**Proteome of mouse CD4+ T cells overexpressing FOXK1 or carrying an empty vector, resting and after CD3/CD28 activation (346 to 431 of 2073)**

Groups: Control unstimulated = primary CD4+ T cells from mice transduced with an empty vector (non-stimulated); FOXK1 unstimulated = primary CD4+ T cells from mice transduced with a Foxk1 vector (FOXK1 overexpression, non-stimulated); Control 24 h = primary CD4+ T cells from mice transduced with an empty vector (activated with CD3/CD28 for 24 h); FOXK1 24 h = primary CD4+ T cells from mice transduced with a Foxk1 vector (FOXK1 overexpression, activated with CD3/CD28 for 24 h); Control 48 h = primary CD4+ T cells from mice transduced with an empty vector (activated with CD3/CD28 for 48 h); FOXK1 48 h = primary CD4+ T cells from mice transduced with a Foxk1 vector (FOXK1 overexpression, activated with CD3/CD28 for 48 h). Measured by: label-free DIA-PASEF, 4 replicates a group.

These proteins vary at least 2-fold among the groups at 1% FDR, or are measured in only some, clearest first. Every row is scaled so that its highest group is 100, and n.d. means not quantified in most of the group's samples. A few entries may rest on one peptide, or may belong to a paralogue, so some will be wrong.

Cpd (Carboxypeptidase D) [O89001]: Control unstimulated = 35, FOXK1 unstimulated = 20, Control 24 h = 100, FOXK1 24 h = 89, Control 48 h = 72, FOXK1 48 h = 79; Eaf1 (ELL-associated factor 1) [Q9D4C5]: Control unstimulated = 34, FOXK1 unstimulated = 34, Control 24 h = 61, FOXK1 24 h = 73, Control 48 h = 85, FOXK1 48 h = 100; Noc3l (Nucleolar complex protein 3 homolog) [Q8VI84]: Control unstimulated = 42, FOXK1 unstimulated = 43, Control 24 h = 90, FOXK1 24 h = 93, Control 48 h = 100, FOXK1 48 h = 92; Eef1akmt4 (EEF1A lysine methyltransferase 4) [P0DPE0]: Control unstimulated = 27, FOXK1 unstimulated = 28, Control 24 h = 91, FOXK1 24 h = 100, Control 48 h = 90, FOXK1 48 h = 84; Polr1h (DNA-directed RNA polymerase I subunit RPA12) [Q791N7]: Control unstimulated = 18, FOXK1 unstimulated = 25, Control 24 h = 54, FOXK1 24 h = 76, Control 48 h = 88, FOXK1 48 h = 100; Gmfg (Glia maturation factor gamma) [Q9ERL7]: Control unstimulated = 100, FOXK1 unstimulated = 85, Control 24 h = 39, FOXK1 24 h = 29, Control 48 h = 20, FOXK1 48 h = 16; Gbe1 (1,4-alpha-glucan-branching enzyme) [Q9D6Y9]: Control unstimulated = 94, FOXK1 unstimulated = 100, Control 24 h = 54, FOXK1 24 h = 53, Control 48 h = 34, FOXK1 48 h = 39; Helb (DNA helicase B) [Q6NVF4]: Control unstimulated = 100, FOXK1 unstimulated = 80, Control 24 h = 69, FOXK1 24 h = 49, Control 48 h = 55, FOXK1 48 h = 38; Plg (Plasminogen) [P20918]: Control unstimulated = 33, FOXK1 unstimulated = 32, Control 24 h = 66, FOXK1 24 h = 53, Control 48 h = 100, FOXK1 48 h = 70; Ndrg1 (Protein NDRG1) [Q62433]: Control unstimulated = 100, FOXK1 unstimulated = 100, Control 24 h = 43, FOXK1 24 h = 39, Control 48 h = 34, FOXK1 48 h = 34; Rcbtb2 (RCC1 and BTB domain-containing protein 2) [Q99LJ7]: Control unstimulated = 100, FOXK1 unstimulated = 73, Control 24 h = 46, FOXK1 24 h = 39, Control 48 h = 29, FOXK1 48 h = 34.
Dnajb4 (DnaJ homolog subfamily B member 4) [Q9D832]: Control unstimulated = 38, FOXK1 unstimulated = 48, Control 24 h = 34, FOXK1 24 h = 43, Control 48 h = 74, FOXK1 48 h = 100; Arhgdib (Rho GDP-dissociation inhibitor 2) [Q61599]: Control unstimulated = 94, FOXK1 unstimulated = 100, Control 24 h = 42, FOXK1 24 h = 53, Control 48 h = 37, FOXK1 48 h = 50; Fgd3 (FYVE, RhoGEF and PH domain containing 3) [Q3TNB8]: Control unstimulated = 100, FOXK1 unstimulated = 87, Control 24 h = 35, FOXK1 24 h = 32, Control 48 h = 35, FOXK1 48 h = 32; Sema4b (Semaphorin-4B) [Q62179]: Control unstimulated = 33, FOXK1 unstimulated = 41, Control 24 h = 53, FOXK1 24 h = 85, Control 48 h = 64, FOXK1 48 h = 100; St8sia1 (Alpha-N-acetylneuraminide alpha-2,8-sialyltransferase) [Q64687]: Control unstimulated = 100, FOXK1 unstimulated = 72, Control 24 h = 69, FOXK1 24 h = 39, Control 48 h = 43, FOXK1 48 h = 14; Serpinb9b (R86) [Q9DAV6]: Control unstimulated = 30, FOXK1 unstimulated = 35, Control 24 h = 58, FOXK1 24 h = 52, Control 48 h = 100, FOXK1 48 h = 77; Evl (Ena/VASP-like protein) [P70429]: Control unstimulated = 93, FOXK1 unstimulated = 100, Control 24 h = 46, FOXK1 24 h = 51, Control 48 h = 38, FOXK1 48 h = 46; Slc25a33 (Solute carrier family 25 member 33) [Q3TZX3]: Control unstimulated = 24, FOXK1 unstimulated = 24, Control 24 h = 84, FOXK1 24 h = 67, Control 48 h = 100, FOXK1 48 h = 77; Smim26 (Gene model 561, (NCBI)) [Q3V460]: Control unstimulated = 22, FOXK1 unstimulated = 31, Control 24 h = 53, FOXK1 24 h = 82, Control 48 h = 74, FOXK1 48 h = 100; Tfeb (Transcription factor EB) [Q9R210]: Control unstimulated = 93, FOXK1 unstimulated = 100, Control 24 h = 41, FOXK1 24 h = 47, Control 48 h = 33, FOXK1 48 h = 39; Sqstm1 (Sequestosome-1) [Q64337]: Control unstimulated = 39, FOXK1 unstimulated = 40, Control 24 h = 62, FOXK1 24 h = 86, Control 48 h = 76, FOXK1 48 h = 100.
Madd (MAP kinase-activating death domain protein) [A2AGQ2]: Control unstimulated = 87, FOXK1 unstimulated = 100, Control 24 h = 51, FOXK1 24 h = 53, Control 48 h = 41, FOXK1 48 h = 54; Jmjd7 (Jumonji domain containing 7) [D6RGQ7]: Control unstimulated = 100, FOXK1 unstimulated = 89, Control 24 h = 44, FOXK1 24 h = 45, Control 48 h = 35, FOXK1 48 h = 16; Siglec5 (Sialic acid-binding Ig-like lectin 5) [Q920G3]: Control unstimulated = n.d., FOXK1 unstimulated = n.d., Control 24 h = 20, FOXK1 24 h = 66, Control 48 h = 33, FOXK1 48 h = 100; Slc2a3 (Solute carrier family 2, facilitated glucose transporter member 3) [P32037]: Control unstimulated = 100, FOXK1 unstimulated = 79, Control 24 h = 58, FOXK1 24 h = 45, Control 48 h = 50, FOXK1 48 h = 34; Il4r (Interleukin-4 receptor subunit alpha) [P16382]: Control unstimulated = 46, FOXK1 unstimulated = 37, Control 24 h = 46, FOXK1 24 h = 58, Control 48 h = 79, FOXK1 48 h = 100; Cryl1 (Lambda-crystallin homolog) [Q99KP3]: Control unstimulated = 85, FOXK1 unstimulated = 100, Control 24 h = 49, FOXK1 24 h = 45, Control 48 h = 26, FOXK1 48 h = 23; Tuba3a (Tubulin alpha-3 chain) [P05214]: Control unstimulated = 100, FOXK1 unstimulated = 60, Control 24 h = 27, FOXK1 24 h = 17, Control 48 h = 15, FOXK1 48 h = 9; Txnip (Thioredoxin-interacting protein) [Q8BG60]: Control unstimulated = 100, FOXK1 unstimulated = 92, Control 24 h = 29, FOXK1 24 h = 35, Control 48 h = 30, FOXK1 48 h = 39; Ly6c1 (Lymphocyte antigen 6C1) [P0CW02]: Control unstimulated = 38, FOXK1 unstimulated = 100, Control 24 h = 26, FOXK1 24 h = 57, Control 48 h = 23, FOXK1 48 h = 37; Slc29a3 (Equilibrative nucleoside transporter 3) [Q99P65]: Control unstimulated = 27, FOXK1 unstimulated = 31, Control 24 h = 74, FOXK1 24 h = 89, Control 48 h = 74, FOXK1 48 h = 100; Clcn5 (H(+)/Cl(-) exchange transporter 5) [Q9WVD4]: Control unstimulated = 31, FOXK1 unstimulated = 27, Control 24 h = 45, FOXK1 24 h = 67, Control 48 h = 76, FOXK1 48 h = 100.
Vps37a (Vacuolar protein sorting-associated protein 37A) [Q8CHS8]: Control unstimulated = 26, FOXK1 unstimulated = 38, Control 24 h = 63, FOXK1 24 h = 87, Control 48 h = 71, FOXK1 48 h = 100; Lancl1 (Glutathione S-transferase LANCL1) [O89112]: Control unstimulated = 100, FOXK1 unstimulated = 76, Control 24 h = 60, FOXK1 24 h = 37, Control 48 h = 47, FOXK1 48 h = 32; Cyp2s1 (Cytochrome P450 2S1) [Q9DBX6]: Control unstimulated = 100, FOXK1 unstimulated = 72, Control 24 h = 88, FOXK1 24 h = 43, Control 48 h = 45, FOXK1 48 h = 26; Sdf2 (Stromal cell-derived factor 2) [Q9DCT5]: Control unstimulated = 33, FOXK1 unstimulated = 37, Control 24 h = 68, FOXK1 24 h = 84, Control 48 h = 88, FOXK1 48 h = 100; Ltv1 (Protein LTV1 homolog) [Q6NSQ7]: Control unstimulated = 38, FOXK1 unstimulated = 43, Control 24 h = 89, FOXK1 24 h = 100, Control 48 h = 92, FOXK1 48 h = 86; Nfatc2 (Nuclear factor of activated T-cells, cytoplasmic 2) [Q60591]: Control unstimulated = 100, FOXK1 unstimulated = 94, Control 24 h = 41, FOXK1 24 h = 47, Control 48 h = 45, FOXK1 48 h = 53; Tnfaip3 (Tumor necrosis factor alpha-induced protein 3) [Q60769]: Control unstimulated = 27, FOXK1 unstimulated = 31, Control 24 h = 51, FOXK1 24 h = 52, Control 48 h = 80, FOXK1 48 h = 100; Gbp9 (Guanylate-binding protein 9) [Q8BTS3]: Control unstimulated = 100, FOXK1 unstimulated = 77, Control 24 h = 54, FOXK1 24 h = 45, Control 48 h = 39, FOXK1 48 h = 33; Polrmt (DNA-directed RNA polymerase, mitochondrial) [Q8BKF1]: Control unstimulated = 32, FOXK1 unstimulated = 34, Control 24 h = 83, FOXK1 24 h = 80, Control 48 h = 100, FOXK1 48 h = 99; Rnf213 (E3 ubiquitin-protein ligase RNF213) [E9Q555]: Control unstimulated = 100, FOXK1 unstimulated = 74, Control 24 h = 65, FOXK1 24 h = 42, Control 48 h = 70, FOXK1 48 h = 39; Irs2 (Insulin receptor substrate 2) [P81122]: Control unstimulated = 23, FOXK1 unstimulated = 25, Control 24 h = 45, FOXK1 24 h = 31, Control 48 h = 100, FOXK1 48 h = 48.
Mapk3 (Mitogen-activated protein kinase 3) [Q63844]: Control unstimulated = 100, FOXK1 unstimulated = 98, Control 24 h = 52, FOXK1 24 h = 45, Control 48 h = 37, FOXK1 48 h = 35; Idh1 (Isocitrate dehydrogenase [NADP] cytoplasmic) [O88844]: Control unstimulated = 83, FOXK1 unstimulated = 100, Control 24 h = 39, FOXK1 24 h = 42, Control 48 h = 36, FOXK1 48 h = 33; Arhgap27 (Rho GTPase-activating protein 27) [A2AB59]: Control unstimulated = 94, FOXK1 unstimulated = 100, Control 24 h = 47, FOXK1 24 h = 54, Control 48 h = 37, FOXK1 48 h = 49; Ptpn22 (Tyrosine-protein phosphatase non-receptor type 22) [P29352]: Control unstimulated = 100, FOXK1 unstimulated = 93, Control 24 h = 43, FOXK1 24 h = 32, Control 48 h = 46, FOXK1 48 h = 40; Gbp2 (Guanylate-binding protein 2) [Q9Z0E6]: Control unstimulated = 100, FOXK1 unstimulated = 77, Control 24 h = 78, FOXK1 24 h = 60, Control 48 h = 58, FOXK1 48 h = 35; Ccndbp1 (Cyclin-D1-binding protein 1) [Q3TVC7]: Control unstimulated = 27, FOXK1 unstimulated = 28, Control 24 h = 58, FOXK1 24 h = 86, Control 48 h = 68, FOXK1 48 h = 100; Fcer1g (High affinity immunoglobulin epsilon receptor subunit gamma) [P20491]: Control unstimulated = n.d., FOXK1 unstimulated = 14, Control 24 h = 30, FOXK1 24 h = 35, Control 48 h = 100, FOXK1 48 h = 63; Lig1 (DNA ligase) [Q8R055]: Control unstimulated = 92, FOXK1 unstimulated = 100, Control 24 h = 48, FOXK1 24 h = 46, Control 48 h = 43, FOXK1 48 h = 45; Zc3h12d (Zinc finger CCCH type containing 12D) [E9QNR7]: Control unstimulated = 100, FOXK1 unstimulated = 86, Control 24 h = 40, FOXK1 24 h = 44, Control 48 h = 39, FOXK1 48 h = 46; Lsm3 (U6 snRNA-associated Sm-like protein LSm3) [P62311]: Control unstimulated = 78, FOXK1 unstimulated = 100, Control 24 h = 64, FOXK1 24 h = 44, Control 48 h = 39, FOXK1 48 h = 9; Casp2 (Caspase-2) [P29594]: Control unstimulated = 100, FOXK1 unstimulated = 88, Control 24 h = 53, FOXK1 24 h = 42, Control 48 h = 44, FOXK1 48 h = 35.
Map2k6 (Dual specificity mitogen-activated protein kinase kinase 6) [P70236]: Control unstimulated = 98, FOXK1 unstimulated = 100, Control 24 h = 51, FOXK1 24 h = 44, Control 48 h = 31, FOXK1 48 h = 33; Gnl2 (Nucleolar GTP-binding protein 2) [Q99LH1]: Control unstimulated = 47, FOXK1 unstimulated = 43, Control 24 h = 92, FOXK1 24 h = 94, Control 48 h = 100, FOXK1 48 h = 95; Rcc2 (Protein RCC2) [Q8BK67]: Control unstimulated = 100, FOXK1 unstimulated = 72, Control 24 h = 82, FOXK1 24 h = 51, Control 48 h = 76, FOXK1 48 h = 44; Uck2 (Uridine-cytidine kinase 2) [Q99PM9]: Control unstimulated = 36, FOXK1 unstimulated = 38, Control 24 h = 91, FOXK1 24 h = 100, Control 48 h = 100, FOXK1 48 h = 93; Il10 (Interleukin-10) [P18893]: Control unstimulated = n.d., FOXK1 unstimulated = n.d., Control 24 h = 27, FOXK1 24 h = 23, Control 48 h = 100, FOXK1 48 h = 76; Pdia5 (Protein disulfide-isomerase A5) [Q921X9]: Control unstimulated = 41, FOXK1 unstimulated = 36, Control 24 h = 81, FOXK1 24 h = 65, Control 48 h = 100, FOXK1 48 h = 71; Twf2 (Twinfilin-2) [Q9Z0P5]: Control unstimulated = 100, FOXK1 unstimulated = 73, Control 24 h = 49, FOXK1 24 h = 39, Control 48 h = 39, FOXK1 48 h = 35; Tbc1d10c (Carabin) [Q8C9V1]: Control unstimulated = 100, FOXK1 unstimulated = 100, Control 24 h = 41, FOXK1 24 h = 36, Control 48 h = 34, FOXK1 48 h = 30; 0610012G03Rik (RIKEN cDNA 0610012G03 gene) [A0A0J9YTR2]: Control unstimulated = 26, FOXK1 unstimulated = 27, Control 24 h = 69, FOXK1 24 h = 74, Control 48 h = 100, FOXK1 48 h = 92; Atl2 (Atlastin-2) [Q6PA06]: Control unstimulated = 36, FOXK1 unstimulated = 44, Control 24 h = 67, FOXK1 24 h = 81, Control 48 h = 81, FOXK1 48 h = 100; Pts (6-pyruvoyl tetrahydrobiopterin synthase) [Q9R1Z7]: Control unstimulated = 85, FOXK1 unstimulated = 100, Control 24 h = 47, FOXK1 24 h = 55, Control 48 h = 34, FOXK1 48 h = 34.
Slc37a2 (Glucose-6-phosphate exchanger SLC37A2) [Q9WU81]: Control unstimulated = n.d., FOXK1 unstimulated = 21, Control 24 h = 26, FOXK1 24 h = 48, Control 48 h = 47, FOXK1 48 h = 100; Arhgap9 (ArhGAP9) [Q1HDU4]: Control unstimulated = 100, FOXK1 unstimulated = 98, Control 24 h = 42, FOXK1 24 h = 42, Control 48 h = 33, FOXK1 48 h = 40; Cep55 (Centrosomal protein of 55 kDa) [Q8BT07]: Control unstimulated = 90, FOXK1 unstimulated = 100, Control 24 h = 43, FOXK1 24 h = 53, Control 48 h = 43, FOXK1 48 h = 59; Tut4 (Terminal uridylyltransferase 4) [B2RX14]: Control unstimulated = 100, FOXK1 unstimulated = 71, Control 24 h = 47, FOXK1 24 h = 35, Control 48 h = 42, FOXK1 48 h = 32; Slco4a1 (Solute carrier organic anion transporter family member 4A1) [Q8K078]: Control unstimulated = n.d., FOXK1 unstimulated = 18, Control 24 h = 49, FOXK1 24 h = 43, Control 48 h = 91, FOXK1 48 h = 100; Arhgap25 (Rho GTPase-activating protein 25) [Q8BYW1]: Control unstimulated = 100, FOXK1 unstimulated = 99, Control 24 h = 61, FOXK1 24 h = 55, Control 48 h = 49, FOXK1 48 h = 38; Numa1 (Nuclear mitotic apparatus protein 1) [E9Q7G0]: Control unstimulated = 100, FOXK1 unstimulated = 74, Control 24 h = 62, FOXK1 24 h = 49, Control 48 h = 52, FOXK1 48 h = 42; Grk6 (G protein-coupled receptor kinase) [A0A286YDZ5]: Control unstimulated = 100, FOXK1 unstimulated = 81, Control 24 h = 51, FOXK1 24 h = 48, Control 48 h = 43, FOXK1 48 h = 45; Fyb1 (FYN-binding protein 1) [O35601]: Control unstimulated = 100, FOXK1 unstimulated = 90, Control 24 h = 47, FOXK1 24 h = 45, Control 48 h = 37, FOXK1 48 h = 41; Znf703 (Zinc finger protein 703) [P0CL69]: Control unstimulated = 20, FOXK1 unstimulated = 19, Control 24 h = 49, FOXK1 24 h = 72, Control 48 h = 52, FOXK1 48 h = 100; Itga4 (Integrin alpha-4) [Q00651]: Control unstimulated = 68, FOXK1 unstimulated = 100, Control 24 h = 41, FOXK1 24 h = 56, Control 48 h = 34, FOXK1 48 h = 42.
Ctla4 (Cytotoxic T-lymphocyte protein 4) [P09793]: Control unstimulated = 57, FOXK1 unstimulated = 52, Control 24 h = 31, FOXK1 24 h = 32, Control 48 h = 81, FOXK1 48 h = 100; Ppan (Suppressor of SWI4 1 homolog) [Q91YU8]: Control unstimulated = 42, FOXK1 unstimulated = 43, Control 24 h = 96, FOXK1 24 h = 100, Control 48 h = 100, FOXK1 48 h = 92; Asph (Aspartyl/asparaginyl beta-hydroxylase) [Q8BSY0]: Control unstimulated = 20, FOXK1 unstimulated = 31, Control 24 h = 25, FOXK1 24 h = 46, Control 48 h = 51, FOXK1 48 h = 100; Nob1 (RNA-binding protein NOB1) [Q8BW10]: Control unstimulated = 41, FOXK1 unstimulated = 46, Control 24 h = 85, FOXK1 24 h = 91, Control 48 h = 100, FOXK1 48 h = 93; Yrdc (Threonylcarbamoyl-AMP synthase) [Q3U5F4]: Control unstimulated = 40, FOXK1 unstimulated = 42, Control 24 h = 87, FOXK1 24 h = 100, Control 48 h = 89, FOXK1 48 h = 95; Slc31a1 (High affinity copper uptake protein 1) [Q8K211]: Control unstimulated = 31, FOXK1 unstimulated = 41, Control 24 h = 67, FOXK1 24 h = 77, Control 48 h = 96, FOXK1 48 h = 100; Cd3e (T-cell surface glycoprotein CD3 epsilon chain) [P22646]: Control unstimulated = 100, FOXK1 unstimulated = 84, Control 24 h = 47, FOXK1 24 h = 39, Control 48 h = 26, FOXK1 48 h = 13; Batf (Basic leucine zipper transcriptional factor ATF-like) [O35284]: Control unstimulated = 37, FOXK1 unstimulated = 26, Control 24 h = 72, FOXK1 24 h = 69, Control 48 h = 100, FOXK1 48 h = 88; Sit1 (Signaling threshold-regulating transmembrane adapter 1) [Q8C503]: Control unstimulated = 100, FOXK1 unstimulated = 99, Control 24 h = 48, FOXK1 24 h = 43, Control 48 h = 30, FOXK1 48 h = 36.